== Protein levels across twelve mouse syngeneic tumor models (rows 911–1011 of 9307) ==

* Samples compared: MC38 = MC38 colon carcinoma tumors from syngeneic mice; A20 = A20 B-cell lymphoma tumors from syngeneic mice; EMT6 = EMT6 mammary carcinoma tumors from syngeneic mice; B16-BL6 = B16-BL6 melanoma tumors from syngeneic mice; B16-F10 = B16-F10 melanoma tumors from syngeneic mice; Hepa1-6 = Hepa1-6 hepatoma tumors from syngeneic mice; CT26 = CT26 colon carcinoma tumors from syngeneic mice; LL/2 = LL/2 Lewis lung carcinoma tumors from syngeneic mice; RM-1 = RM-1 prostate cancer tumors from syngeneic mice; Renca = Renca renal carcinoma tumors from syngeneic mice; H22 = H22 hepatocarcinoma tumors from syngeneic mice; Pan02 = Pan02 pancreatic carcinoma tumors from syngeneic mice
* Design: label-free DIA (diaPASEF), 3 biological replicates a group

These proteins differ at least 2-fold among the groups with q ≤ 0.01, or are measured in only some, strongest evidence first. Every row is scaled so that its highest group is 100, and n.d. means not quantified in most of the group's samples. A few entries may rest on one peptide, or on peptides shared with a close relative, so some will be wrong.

Gene,MC38,A20,EMT6,B16-BL6,B16-F10,Hepa1-6,CT26,LL/2,RM-1,Renca,H22,Pan02
Cttnbp2nl,64,9,100,48,42,63,72,52,90,71,56,66
Septin10,75,11,42,35,26,100,39,33,38,34,23,55
Tubb6,83,12,65,39,27,54,66,76,88,39,100,72
Dnttip2,30,61,17,24,34,25,22,36,48,21,100,7
Tkfc,62,30,58,15,12,42,26,31,21,53,20,100
Trio,100,15,68,42,51,88,57,44,50,60,23,62
Comt,24,15,30,37,25,21,26,35,31,100,10,31
Mpdz,38,8,63,100,93,13,9,65,79,6,11,14
Esd,62,18,100,12,11,38,62,25,62,35,40,43
Fndc3b,100,8,75,59,53,47,54,86,89,63,36,88
Tax1bp3,43,5,54,40,23,100,35,37,60,41,23,73
Ctnnb1,20,10,22,58,64,100,32,21,47,50,15,47
Mapk12,48,n.d.,18,56,18,12,18,100,85,4,8,75
Lgalsl,9,26,62,63,27,100,32,36,19,43,16,48
Atp13a2,15,14,13,65,100,8,14,20,8,18,10,17
Tfap2a,10,8,23,56,100,17,6,31,21,26,63,12
Dnajc15,27,70,24,100,97,18,27,14,33,10,42,14
Slc25a19,16,100,8,19,27,15,13,18,12,14,16,12
Mmp9,5,4,100,3,4,7,29,18,17,26,44,33
Carhsp1,18,8,15,14,6,38,25,16,35,100,23,19
Fam234b,56,7,78,46,36,11,48,100,27,9,15,42
Tlr9,48,100,18,4,6,12,18,43,10,15,16,49
Triobp,20,11,78,36,28,43,100,42,78,52,67,42
Arhgef18,59,7,73,43,33,100,62,57,37,73,71,63
P4ha1,55,7,100,62,48,42,47,26,58,31,26,55
Vwa5a,67,18,67,16,11,56,67,47,46,58,40,100
Ggt1,n.d.,n.d.,5,100,65,n.d.,17,2,2,10,2,4
Impa2,20,25,22,23,9,28,12,30,26,32,100,15
Pip4p2,26,9,24,54,100,28,23,21,21,24,13,19
Tfpi,67,5,21,71,100,12,51,26,78,24,25,27
Efnb2,21,n.d.,84,4,7,8,93,3,10,n.d.,5,100
Cyp4f3,100,7,43,6,13,68,12,62,26,17,36,93
Efhd2,46,28,44,15,8,100,31,59,39,44,78,66
Tns4,n.d.,n.d.,n.d.,1,n.d.,100,n.d.,n.d.,n.d.,<1,10,7
Txndc16,86,100,13,65,59,4,23,10,4,9,14,13
Tnfrsf26,1,100,11,3,3,10,20,4,18,3,14,4
Exoc6b,60,12,84,51,41,93,92,64,42,58,52,100
Gca,6,100,50,57,31,80,15,7,3,13,46,12
Serpinc1,7,11,57,29,28,100,19,6,14,31,96,32
Prnp,38,13,61,10,14,17,100,40,96,45,22,34
Igfals,8,12,56,29,17,33,22,5,9,15,100,28
Snx18,38,19,77,27,17,99,23,16,25,63,100,71
Rogdi,26,32,15,100,95,15,15,25,9,69,20,32
Golim4,52,17,54,58,100,27,76,43,76,11,40,95
Prkd3,73,54,44,12,28,35,6,40,100,8,12,31
Zcchc24,50,5,71,17,15,15,85,95,100,68,28,66
Ccr1,70,17,100,7,9,22,77,74,19,57,76,57
Frmd4a,47,10,34,57,89,38,73,60,100,26,30,69
Mtm1,66,18,24,22,16,42,11,19,12,100,60,36
Nod2,40,100,60,10,4,45,30,49,18,35,59,62
Top2a,33,41,12,9,10,21,18,45,11,13,100,12
Ivd,10,50,48,41,53,55,51,65,100,67,44,59
Dhx32,48,32,22,12,5,100,27,43,26,53,26,26
Ero1a,31,14,29,43,29,9,30,6,13,100,16,7
Nat2,66,10,33,33,34,100,33,57,20,100,53,67
Scly,9,12,23,67,65,30,13,39,14,100,24,33
Dgka,9,12,25,n.d.,4,33,9,15,12,11,100,23
Far1,100,62,53,79,95,9,63,55,56,69,79,53
Gbp2,85,14,100,7,3,72,48,51,24,16,36,88
Eps8l2,15,11,22,9,7,100,25,9,13,35,79,10
Vegfa,60,5,100,91,65,73,32,11,27,72,52,32
Mrs2,8,32,14,74,100,11,19,15,12,22,42,10
Mtfp1,9,9,n.d.,100,49,8,3,10,5,10,22,n.d.
Gpsm3,42,58,100,7,8,52,28,78,40,54,73,71
Znf512,10,100,66,57,70,69,82,77,59,46,36,70
Fkbp14,37,5,42,100,59,14,12,10,24,23,24,40
Atp11a,35,11,44,78,100,21,33,30,27,80,11,45
Pard6g,30,47,16,30,28,100,7,19,12,91,56,17
Micu2,100,23,85,23,47,73,99,88,80,13,28,76
Arrb1,21,13,47,9,8,45,31,26,44,39,35,100
Col5a1,100,7,61,14,13,17,10,19,23,13,32,65
Exog,40,69,41,63,100,35,50,95,38,8,47,35
Tmcc3,100,5,18,13,21,39,19,33,15,28,21,23
Scd4,12,5,29,86,100,7,10,9,5,16,4,12
Lasp1,21,10,47,18,12,100,29,26,79,64,76,52
Kctd12,72,21,42,11,24,54,34,77,17,36,47,100
C1rl,23,5,11,100,29,24,18,26,11,43,22,15
Gaa,87,19,14,77,100,42,16,47,62,16,32,63
Ctsl,64,12,57,15,31,62,100,52,65,40,55,30
Cep131,18,25,13,100,97,21,25,31,59,26,19,18
Inpp5d,22,100,27,8,6,28,16,30,11,22,19,44
Hvcn1,12,13,21,81,100,6,6,12,3,14,28,19
P3h1,53,8,100,58,65,54,20,27,48,29,43,59
S100a10,45,5,77,6,7,74,100,54,74,39,86,42
Rps6ka4,82,16,71,19,18,58,77,74,45,27,41,100
Tnks1bp1,24,11,72,29,23,100,76,28,84,65,58,60
Casp6,31,12,100,18,15,36,21,39,45,39,34,62
Ca13,50,41,24,59,25,11,22,13,70,100,20,51
Hspa4l,53,13,91,30,15,70,95,100,40,80,96,47
Il1rn,17,21,37,5,5,58,18,28,23,39,100,89
Bin2,49,53,52,6,12,34,28,32,21,33,100,71
S100a13,34,16,29,14,10,34,44,92,100,20,31,33
Prkdc,36,18,17,82,100,28,14,66,41,20,20,64
Carmil1,50,10,87,22,17,47,51,8,33,100,11,75
Slc29a1,30,49,48,20,41,34,100,50,60,9,49,63
FRRS1,28,7,18,15,23,21,9,11,14,100,45,13
Arhgef2,63,57,68,38,38,10,48,47,100,78,27,56
Cpq,37,9,100,23,14,24,36,40,36,15,23,55
Serpinb1a,75,17,80,6,8,92,30,26,16,27,100,73
Tmem87b,23,10,9,55,100,20,11,14,9,20,12,13
Psmb9,34,97,100,7,5,67,82,37,33,86,32,43